## Stratum corneum proteins in tape strips from healthy human skin and from lesional and non-lesional atopic dermatitis skin (rows 1–290 of 872)

Adhesive tape strips remove the outermost layers of the epidermis, mainly the cornified stratum corneum, without a biopsy. Here they were taken from healthy adults and from adults with moderate-to-severe atopic dermatitis, both from inflamed (lesional) patches and from normal-looking (non-lesional) skin, before treatment with dupilumab or abrocitinib. Atopic dermatitis is an itchy type 2 inflammatory skin disease marked by a defective epidermal barrier.

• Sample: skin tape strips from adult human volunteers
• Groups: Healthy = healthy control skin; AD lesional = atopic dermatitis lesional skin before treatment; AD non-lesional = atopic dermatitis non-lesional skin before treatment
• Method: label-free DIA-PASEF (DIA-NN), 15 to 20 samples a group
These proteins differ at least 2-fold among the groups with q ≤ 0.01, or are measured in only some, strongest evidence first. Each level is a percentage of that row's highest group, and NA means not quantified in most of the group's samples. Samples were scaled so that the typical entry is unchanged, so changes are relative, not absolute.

| Gene | Protein | Healthy | AD lesional | AD non-lesional |
| --- | --- | --- | --- | --- |
| KRT6A | Keratin, type II cytoskeletal 6A | 3 | 100 | 14 |
| PLD3 | 5'-3' exonuclease PLD3 | 100 | 8 | 27 |
| KRT16 | Keratin, type I cytoskeletal 16 | 6 | 100 | 20 |
| DEFA1/DEFA3 | Neutrophil defensin 1 | 2 | 100 | 40 |
| H4C1 | Histone H4 | 6 | 100 | 39 |
| ASAP2 | Arf-GAP with SH3 domain, ANK repeat and PH domain-containing protein 2 | NA | <1 | 100 |
| ACTN4 | Alpha-actinin-4 | 7 | 100 | 26 |
| LMNA | Prelamin-A/C | 7 | 100 | 25 |
| TUBA1B | Tubulin alpha-1B chain | 6 | 100 | 26 |
| SERPINB12 | Serpin B12 | 100 | 7 | 54 |
| PFN1 | Profilin-1 | 6 | 100 | 34 |
| CTSH | Pro-cathepsin H | 100 | 7 | 40 |
| DECR2 | Peroxisomal 2,4-dienoyl-CoA reductase [(3E)-enoyl-CoA-producing] | 100 | 9 | 23 |
| ARPC4 | Actin-related protein 2/3 complex subunit 4 | 8 | 100 | 33 |
| GGCT | Gamma-glutamylcyclotransferase | 100 | 7 | 28 |
| FUCA1 | Tissue alpha-L-fucosidase | 100 | 8 | 49 |
| SGSH | N-sulphoglucosamine sulphohydrolase | 100 | 9 | 49 |
| EIF4A1 | Eukaryotic initiation factor 4A-I | 8 | 100 | 27 |
| HEXB | Beta-hexosaminidase subunit beta | 100 | 8 | 47 |
| VCP | Transitional endoplasmic reticulum ATPase | 8 | 100 | 25 |
| DNASE2 | Deoxyribonuclease-2-alpha | 100 | 7 | 44 |
| TUBB | Tubulin beta chain | 7 | 100 | 36 |
| CPQ | Carboxypeptidase Q | 100 | 8 | 42 |
| PPIA | Peptidyl-prolyl cis-trans isomerase A | 8 | 100 | 28 |
| TAGLN2 | Transgelin-2 | 6 | 100 | 32 |
| KCTD5 | BTB/POZ domain-containing protein KCTD5 | 100 | 10 | 46 |
| GSTP1 | Glutathione S-transferase P | 11 | 100 | 33 |
| DDX17 | Probable ATP-dependent RNA helicase DDX17 | 8 | 100 | 31 |
| GNS | N-acetylglucosamine-6-sulfatase | 100 | 9 | 45 |
| TUBB4B | Tubulin beta-4B chain | 9 | 100 | 29 |
| RPS3 | Small ribosomal subunit protein uS3 | 9 | 100 | 28 |
| ACTB/ACTG1 | Actin, cytoplasmic 1 | 9 | 100 | 43 |
| SFN | 14-3-3 protein sigma | 4 | 100 | 19 |
| H2BC12/H2BC12L/H2BC5/… | Histone H2B type 1-K | 10 | 100 | 48 |
| CAT | Catalase | 100 | 10 | 51 |
| KRT6B | Keratin, type II cytoskeletal 6B | 10 | 100 | 46 |
| EEF1A1P5 | Putative elongation factor 1-alpha-like 3 | 9 | 100 | 26 |
| SERPINB5 | Serpin B5 | 10 | 100 | 22 |
| DPP7 | Dipeptidyl peptidase 2 | 100 | 9 | 49 |
| CLN5 | Bis(monoacylglycero)phosphate synthase CLN5 | 100 | 14 | 55 |
| ASAH1 | Acid ceramidase | 100 | 8 | 60 |
| GSS | Glutathione synthetase | 100 | 11 | 44 |
| TEAD1 | Transcriptional enhancer factor TEF-1 | 100 | 8 | 38 |
| CAP1 | Adenylyl cyclase-associated protein 1 | 11 | 100 | 36 |
| ENO1 | Alpha-enolase | 10 | 100 | 30 |
| NAGA | Alpha-N-acetylgalactosaminidase | 100 | 10 | 42 |
| CFL1 | Cofilin-1 | 9 | 100 | 41 |
| PSMA3 | Proteasome subunit alpha type-3 | 100 | 14 | 47 |
| NAXE | NAD(P)H-hydrate epimerase | 100 | 13 | 46 |
| EPPK1 | Epiplakin | 9 | 100 | 21 |
| BLMH | Bleomycin hydrolase | 100 | 12 | 28 |
| GPLD1 | Phosphatidylinositol-glycan-specific phospholipase D | 100 | 13 | 60 |
| SELENBP1 | Methanethiol oxidase | 100 | 13 | 66 |
| GLB1 | Beta-galactosidase | 100 | 11 | 66 |
| CREG1 | Protein CREG1 | 100 | 10 | 65 |
| GPHN | Gephyrin | 100 | 13 | 53 |
| FRRS1 | Ferric-chelate reductase 1 | 100 | 12 | 31 |
| CAPZA1 | F-actin-capping protein subunit alpha-1 | 14 | 100 | 35 |
| RACK1 | Small ribosomal subunit protein RACK1 | 12 | 100 | 29 |
| MAN2B2 | Epididymis-specific alpha-mannosidase | 100 | 10 | 63 |
| ARG1 | Arginase-1 | 100 | 10 | 31 |
| YWHAZ | 14-3-3 protein zeta/delta | 11 | 100 | 27 |
| RIDA | 2-iminobutanoate/2-iminopropanoate deaminase | 100 | 9 | 62 |
| HSPA8 | Heat shock cognate 71 kDa protein | 14 | 100 | 33 |
| RPSA2/RPSA | Small ribosomal subunit protein uS2B | 8 | 100 | 23 |
| RPS11 | Small ribosomal subunit protein uS17 | 8 | 100 | 27 |
| KRT77 | Keratin, type II cytoskeletal 1b | 100 | 6 | 53 |
| RPL12 | Large ribosomal subunit protein uL11 | 8 | 100 | 20 |
| PCBP2 | Poly(rC)-binding protein 2 | 15 | 100 | 31 |
| HSPA1A/HSPA1B | Heat shock 70 kDa protein 1A | 13 | 100 | 35 |
| IDS | Iduronate 2-sulfatase | 100 | 10 | 57 |
| S100A9 | Protein S100-A9 | 12 | 100 | 63 |
| GGH | Gamma-glutamyl hydrolase | 100 | 13 | 47 |
| RAN | GTP-binding nuclear protein Ran | 10 | 100 | 33 |
| POF1B | Protein POF1B | 12 | 100 | 34 |
| ACTR2 | Actin-related protein 2 | 11 | 100 | 34 |
| LAMP1 | Lysosome-associated membrane glycoprotein 1 | 100 | 12 | 49 |
| RO60 | RNA-binding protein RO60 | 100 | 16 | 59 |
| APOA1 | Apolipoprotein A-I | 7 | 100 | 48 |
| PABPC1 | Polyadenylate-binding protein 1 | 11 | 100 | 30 |
| PSMB7 | Proteasome subunit beta type-7 | 100 | 16 | 51 |
| ARF3/ARF1 | ADP-ribosylation factor 3 | 15 | 100 | 35 |
| CTBS | Di-N-acetylchitobiase | 100 | 10 | 50 |
| ALAD | Delta-aminolevulinic acid dehydratase | 100 | 15 | 71 |
| TYMP | Thymidine phosphorylase | 9 | 100 | 20 |
| PSMB1 | Proteasome subunit beta type-1 | 100 | 17 | 52 |
| PSPH | Phosphoserine phosphatase | 100 | 14 | 31 |
| PGK1 | Phosphoglycerate kinase 1 | 12 | 100 | 32 |
| MAN2B1 | Lysosomal alpha-mannosidase | 100 | 18 | 52 |
| CALML5 | Calmodulin-like protein 5 | 9 | 100 | 31 |
| ALOXE3 | Hydroperoxide isomerase ALOXE3 | 93 | 13 | 100 |
| DSP | Desmoplakin | 15 | 100 | 51 |
| EEF1G | Elongation factor 1-gamma | 16 | 100 | 30 |
| SERPINA12 | Serpin A12 | 100 | 12 | 78 |
| H2AC11/H2AC7/H2AC20/… | Histone H2A type 1 | 6 | 100 | 36 |
| IVL | Involucrin | 10 | 100 | 28 |
| RPL6 | Large ribosomal subunit protein eL6 | 12 | 100 | 29 |
| PRCP | Lysosomal Pro-X carboxypeptidase | 100 | 12 | 67 |
| NUDT16 | U8 snoRNA-decapping enzyme | 100 | 16 | 71 |
| ARPC5L | Actin-related protein 2/3 complex subunit 5-like protein | 11 | 100 | 28 |
| TF | Serotransferrin | 8 | 100 | 51 |
| C3 | Complement C3 | 9 | 100 | 52 |
| MANBA | Beta-mannosidase | 100 | 14 | 57 |
| LSM3 | U6 snRNA-associated Sm-like protein LSm3 | 16 | 100 | 36 |
| IQGAP1 | Ras GTPase-activating-like protein IQGAP1 | 18 | 100 | 36 |
| A2M | Alpha-2-macroglobulin | 7 | 100 | 58 |
| RPL4 | Large ribosomal subunit protein uL4 | 10 | 100 | 26 |
| JUP | Junction plakoglobin | 14 | 100 | 37 |
| PLB1 | Phospholipase B1, membrane-associated | 100 | 15 | 60 |
| KRT6C | Keratin, type II cytoskeletal 6C | 7 | 100 | 32 |
| MYL6 | Myosin light polypeptide 6 | 12 | 100 | 30 |
| FABP5 | Fatty acid-binding protein 5 | 12 | 100 | 28 |
| PCBP1 | Poly(rC)-binding protein 1 | 19 | 100 | 42 |
| NME2P1 | Putative nucleoside diphosphate kinase | 15 | 100 | 33 |
| GMPR2 | GMP reductase 2 | 100 | 16 | 62 |
| NMNAT1 | Nicotinamide/nicotinic acid mononucleotide adenylyltransferase 1 | 100 | 18 | 51 |
| PSMA2 | Proteasome subunit alpha type-2 | 100 | 20 | 57 |
| SPRR2D | Small proline-rich protein 2D | 10 | 100 | 39 |
| GNPDA2 | Glucosamine-6-phosphate deaminase 2 | 100 | 16 | 46 |
| PLBD2 | Putative phospholipase B-like 2 | 100 | 15 | 57 |
| NEU2 | Sialidase-2 | 100 | 19 | 53 |
| NAGLU | Alpha-N-acetylglucosaminidase | 100 | 18 | 62 |
| PSMA7 | Proteasome subunit alpha type-7 | 100 | 21 | 57 |
| RPL11 | Large ribosomal subunit protein uL5 | 11 | 100 | 28 |
| ALDH7A1 | Alpha-aminoadipic semialdehyde dehydrogenase | 100 | 20 | 65 |
| NKPD1 | NTPase KAP family P-loop domain-containing protein 1 | 100 | 12 | 79 |
| CASP14 | Caspase-14 | 100 | 16 | 52 |
| TXLNA | Alpha-taxilin | NA | 7 | 100 |
| ABHD14B | Putative protein-lysine deacylase ABHD14B | 100 | 14 | 49 |
| AZGP1 | Zinc-alpha-2-glycoprotein | 100 | 14 | 70 |
| PRDX6 | Peroxiredoxin-6 | 18 | 100 | 43 |
| RNH1 | Ribonuclease inhibitor | 13 | 100 | 32 |
| CAPZB | F-actin-capping protein subunit beta | 15 | 100 | 37 |
| PLA2G4A | Cytosolic phospholipase A2 | 100 | 13 | 51 |
| RPS8 | Small ribosomal subunit protein eS8 | 13 | 100 | 32 |
| KRT19 | Keratin, type I cytoskeletal 19 | 3 | 100 | 10 |
| HSP90AB1 | Heat shock protein HSP 90-beta | 17 | 100 | 34 |
| ATP5F1A | ATP synthase F(1) complex subunit alpha, mitochondrial | 16 | 100 | 40 |
| RPS9 | Small ribosomal subunit protein uS4 | 14 | 100 | 29 |
| PFKL | ATP-dependent 6-phosphofructokinase, liver type | 18 | 100 | 47 |
| DTD1 | D-aminoacyl-tRNA deacylase 1 | 100 | 13 | 73 |
| HSP90B1 | Endoplasmin | 19 | 100 | 38 |
| USP9X | Ubiquitin carboxyl-terminal hydrolase 9X | 100 | 12 | 9 |
| PPIB | Peptidyl-prolyl cis-trans isomerase B | 16 | 100 | 38 |
| PSMA6 | Proteasome subunit alpha type-6 | 100 | 21 | 61 |
| RPL27A | Large ribosomal subunit protein uL15 | 12 | 100 | 29 |
| FAHD1 | Oxaloacetate tautomerase FAHD1, mitochondrial | 100 | 17 | 43 |
| GPI | Glucose-6-phosphate isomerase | 15 | 100 | 39 |
| RPS15A | Small ribosomal subunit protein uS8 | 15 | 100 | 29 |
| ATP6V1B2 | V-type proton ATPase subunit B, brain isoform | 19 | 100 | 38 |
| SCPEP1 | Retinoid-inducible serine carboxypeptidase | 100 | 17 | 83 |
| NAMPT | Nicotinamide phosphoribosyltransferase | 15 | 100 | 46 |
| LHPP | Phospholysine phosphohistidine inorganic pyrophosphate phosphatase | 100 | 20 | 58 |
| P4HB | Protein disulfide-isomerase | 15 | 100 | 29 |
| CLTC | Clathrin heavy chain 1 | 17 | 100 | 29 |
| SPRR1B/SPRR1A | Cornifin-B | 16 | 100 | 57 |
| HEXA | Beta-hexosaminidase subunit alpha | 100 | 17 | 70 |
| WFDC12 | WAP four-disulfide core domain protein 12 | 100 | 8 | 33 |
| WDR91 | WD repeat-containing protein 91 | 100 | 21 | 67 |
| C4A | Complement C4-A | 7 | 100 | 42 |
| IDE | Insulin-degrading enzyme | 14 | 100 | 28 |
| PSMB2 | Proteasome subunit beta type-2 | 100 | 22 | 60 |
| ARPC3 | Actin-related protein 2/3 complex subunit 3 | 14 | 100 | 43 |
| ARPC2 | Actin-related protein 2/3 complex subunit 2 | 16 | 100 | 34 |
| EZR | Ezrin | 21 | 100 | 41 |
| IMPA1 | Inositol monophosphatase 1 | 100 | 16 | 62 |
| EEF1B2 | Elongation factor 1-beta | 14 | 100 | 37 |
| ARPC5 | Actin-related protein 2/3 complex subunit 5 | 14 | 100 | 56 |
| LDHA | L-lactate dehydrogenase A chain | 12 | 100 | 23 |
| GPT | Alanine aminotransferase 1 | 100 | 19 | 45 |
| FAH | Fumarylacetoacetase | 100 | 19 | 50 |
| ACTR3 | Actin-related protein 3 | 17 | 100 | 40 |
| MIF | Macrophage migration inhibitory factor | 16 | 100 | 44 |
| STS | Steryl-sulfatase | 100 | 20 | 68 |
| PLS3 | Plastin-3 | 14 | 100 | 31 |
| CHI3L1 | Chitinase-3-like protein 1 | 100 | 19 | 67 |
| CAMK2D | Calcium/calmodulin-dependent protein kinase type II subunit delta | 100 | 17 | 57 |
| AGA | N(4)-(beta-N-acetylglucosaminyl)-L-asparaginase | 100 | 13 | 74 |
| PSMA1 | Proteasome subunit alpha type-1 | 100 | 23 | 54 |
| KLK6 | Kallikrein-6 | 16 | 100 | 49 |
| OTUB1 | Ubiquitin thioesterase OTUB1 | 18 | 100 | 39 |
| MSN | Moesin | 14 | 100 | 46 |
| QPCT | Glutaminyl-peptide cyclotransferase | 100 | 17 | 77 |
| RPL7 | Large ribosomal subunit protein uL30 | 16 | 100 | 40 |
| CPE | Carboxypeptidase E | 66 | 12 | 100 |
| NCSTN | Nicastrin | 100 | 18 | 57 |
| KRT10 | Keratin, type I cytoskeletal 10 | 100 | 21 | 96 |
| GAA | Lysosomal alpha-glucosidase | 100 | 20 | 91 |
| ARSA | Arylsulfatase A | 100 | 16 | 56 |
| GSR | Glutathione reductase, mitochondrial | 100 | 20 | 52 |
| SPPL2A | Signal peptide peptidase-like 2A | 100 | 16 | 69 |
| PSMA5 | Proteasome subunit alpha type-5 | 100 | 24 | 70 |
| HPX | Hemopexin | 10 | 100 | 65 |
| TGM3 | Protein-glutamine gamma-glutamyltransferase E | 100 | 26 | 75 |
| LAMP2 | Lysosome-associated membrane glycoprotein 2 | 100 | 20 | 53 |
| GUSB | Beta-glucuronidase | 100 | 21 | 82 |
| RNASET2 | Ribonuclease T2 | 100 | 13 | 44 |
| VPS18 | Vacuolar protein sorting-associated protein 18 homolog | 100 | 23 | 60 |
| NIF3L1 | NIF3-like protein 1 | 100 | 25 | 45 |
| SIAE | Sialate O-acetylesterase | 100 | 20 | 74 |
| MPO | Myeloperoxidase | 10 | 100 | 89 |
| SERPING1 | Plasma protease C1 inhibitor | 9 | 100 | 44 |
| RPS2 | Small ribosomal subunit protein uS5 | 16 | 100 | 27 |
| RHOA | Transforming protein RhoA | 22 | 100 | 44 |
| KRT17 | Keratin, type I cytoskeletal 17 | 21 | 100 | 46 |
| GLRX | Glutaredoxin-1 | 100 | 16 | 94 |
| EIF4H | Eukaryotic translation initiation factor 4H | NA | 100 | 18 |
| HBB | Hemoglobin subunit beta | 5 | 62 | 100 |
| MT-CO2 | Cytochrome c oxidase subunit 2 | 19 | 100 | 44 |
| PSAP | Prosaposin | 100 | 17 | 59 |
| SERPINB7 | Serpin B7 | 100 | 20 | 80 |
| PSMB4 | Proteasome subunit beta type-4 | 100 | 21 | 63 |
| GALNS | N-acetylgalactosamine-6-sulfatase | 100 | 15 | 66 |
| DDX39A | ATP-dependent RNA helicase DDX39A | 10 | 100 | 34 |
| KPLCE | Protein KPLCE | 100 | 20 | 97 |
| PSMB3 | Proteasome subunit beta type-3 | 100 | 24 | 68 |
| PARK7 | Parkinson disease protein 7 | 100 | 16 | 30 |
| FLG2 | Filaggrin-2 | 100 | 19 | 55 |
| SAR1A | Small COPII coat GTPase SAR1A | 22 | 100 | 47 |
| PCBD1 | Pterin-4-alpha-carbinolamine dehydratase | 100 | 22 | 53 |
| ALB | Albumin | 11 | 100 | 62 |
| GLA | Alpha-galactosidase A | 100 | 18 | 84 |
| CUTA | Protein CutA | 100 | 13 | 25 |
| TPM3 | Tropomyosin alpha-3 chain | 19 | 100 | 40 |
| PPL | Periplakin | 23 | 100 | 34 |
| SULT2B1 | Sulfotransferase 2B1 | 18 | 100 | 38 |
| CYFIP2 | Cytoplasmic FMR1-interacting protein 2 | 100 | 20 | 87 |
| SSR1 | Translocon-associated protein subunit alpha | 100 | 26 | 72 |
| USP5 | Ubiquitin carboxyl-terminal hydrolase 5 | 17 | 100 | 29 |
| ATP6V1A | V-type proton ATPase catalytic subunit A | 20 | 100 | 33 |
| CPA4 | Carboxypeptidase A4 | 100 | 20 | 38 |
| C11orf54 | Ester hydrolase C11orf54 | 100 | 25 | 75 |
| CAPZA2 | F-actin-capping protein subunit alpha-2 | 17 | 100 | 35 |
| LGALS7 | Galectin-7 | 18 | 100 | 33 |
| ATP5F1B | ATP synthase F(1) complex subunit beta, mitochondrial | 21 | 100 | 41 |
| RPL22 | Large ribosomal subunit protein eL22 | 16 | 100 | 31 |
| DSTN | Destrin | 20 | 100 | 34 |
| PSMB6 | Proteasome subunit beta type-6 | 100 | 20 | 67 |
| TALDO1 | Transaldolase | 100 | 27 | 57 |
| KLK5 | Kallikrein-5 | 100 | 20 | 94 |
| KRT9 | Keratin, type I cytoskeletal 9 | 89 | 20 | 100 |
| KRT1 | Keratin, type II cytoskeletal 1 | 100 | 25 | 86 |
| HBA1 | Hemoglobin subunit alpha | 5 | 100 | 98 |
| HSPA5 | Endoplasmic reticulum chaperone BiP | 24 | 100 | 34 |
| TUFT1 | Tuftelin | 100 | 18 | 38 |
| USP7 | Ubiquitin carboxyl-terminal hydrolase 7 | 100 | 26 | 58 |
| EEF1D | Elongation factor 1-delta | 17 | 100 | 31 |
| MDH1 | Malate dehydrogenase, cytoplasmic | 18 | 100 | 40 |
| IGHM | Immunoglobulin heavy constant mu | 9 | 100 | 41 |
| HSPB1 | Heat shock protein beta-1 | 22 | 100 | 36 |
| PDIA3 | Protein disulfide-isomerase A3 | 18 | 100 | 37 |
| HSP90AA1 | Heat shock protein HSP 90-alpha | 20 | 100 | 33 |
| FGG | Fibrinogen gamma chain | 8 | 100 | 50 |
| KLK11 | Kallikrein-11 | 100 | 28 | 64 |
| NME1 | Nucleoside diphosphate kinase A | 21 | 100 | 27 |
| ARL1 | ADP-ribosylation factor-like protein 1 | 24 | 100 | 38 |
| SCGB1D2 | Secretoglobin family 1D member 2 | 44 | 7 | 100 |
| PSMA4 | Proteasome subunit alpha type-4 | 100 | 26 | 65 |
| MYCBP2 | E3 ubiquitin-protein ligase MYCBP2 | 100 | 25 | 67 |
| FSCN1 | Fascin | 20 | 100 | 43 |
| UBA1 | Ubiquitin-like modifier-activating enzyme 1 | 21 | 100 | 45 |
| SPINK5 | Serine protease inhibitor Kazal-type 5 | 100 | 24 | 81 |
| DBI | Acyl-CoA-binding protein | 14 | 100 | 26 |
| CPM | Carboxypeptidase M | 100 | 22 | 66 |
| KRT2 | Keratin, type II cytoskeletal 2 epidermal | 74 | 21 | 100 |
| PTPN13 | Tyrosine-protein phosphatase non-receptor type 13 | 100 | 18 | 41 |
| PGLS | 6-phosphogluconolactonase | 26 | 100 | 50 |
| SOD1 | Superoxide dismutase [Cu-Zn] | 100 | 21 | 54 |
| DYNC1H1 | Cytoplasmic dynein 1 heavy chain 1 | 26 | 100 | 38 |
| CTSA | Lysosomal protective protein | 100 | 20 | 71 |
| NACA | Nascent polypeptide-associated complex subunit alpha, muscle-specific form | 23 | 100 | 49 |
| GLTP | Glycolipid transfer protein | 20 | 100 | 38 |
| DLD | Dihydrolipoyl dehydrogenase, mitochondrial | 100 | 26 | 69 |
| GLOD4 | Glyoxalase domain-containing protein 4 | 20 | 100 | 35 |
| RPIA | Ribose-5-phosphate isomerase | 100 | 22 | 58 |
| LIPN | Lipase member N | 100 | 21 | 52 |
| CNP | 2',3'-cyclic-nucleotide 3'-phosphodiesterase | 100 | 28 | 55 |
| FASN | Fatty acid synthase | 27 | 100 | 38 |
| PKP3 | Plakophilin-3 | 32 | 100 | 50 |
| RAB14 | Ras-related protein Rab-14 | 24 | 100 | 39 |
| RAB11B | Ras-related protein Rab-11B | 31 | 100 | 53 |
| ARHGAP29 | Rho GTPase-activating protein 29 | 100 | 24 | 53 |
| PHGDH | D-3-phosphoglycerate dehydrogenase | 18 | 100 | 34 |
| SYPL1 | Synaptophysin-like protein 1 | 100 | 24 | 76 |
| CAMK2G | Calcium/calmodulin-dependent protein kinase type II subunit gamma | 100 | 21 | 53 |
| TATDN1 | Deoxyribonuclease TATDN1 | 100 | 20 | 42 |
| ATP13A4 | Probable cation-transporting ATPase 13A4 | 100 | 16 | NA |
| KRTDAP | Keratinocyte differentiation-associated protein | 100 | 22 | 46 |
| DARS1 | Aspartate--tRNA ligase, cytoplasmic | 21 | 100 | 38 |
| ANXA8L1 | Annexin A8-like protein 1 | 27 | 100 | 38 |

The stress keratins KRT6A and KRT16, typical of inflamed, hyperproliferative epidermis, peak in lesional strips, as does neutrophil defensin 1. Healthy strips instead peak for corneocyte-associated enzymes and protease regulators such as PLD3, SERPINB12, cathepsin H and several lysosomal glycosidases. Lesional strips also pick up far more cytoskeletal, ribosomal and histone proteins, consistent with nucleated cells persisting in the cornified layer of inflamed skin.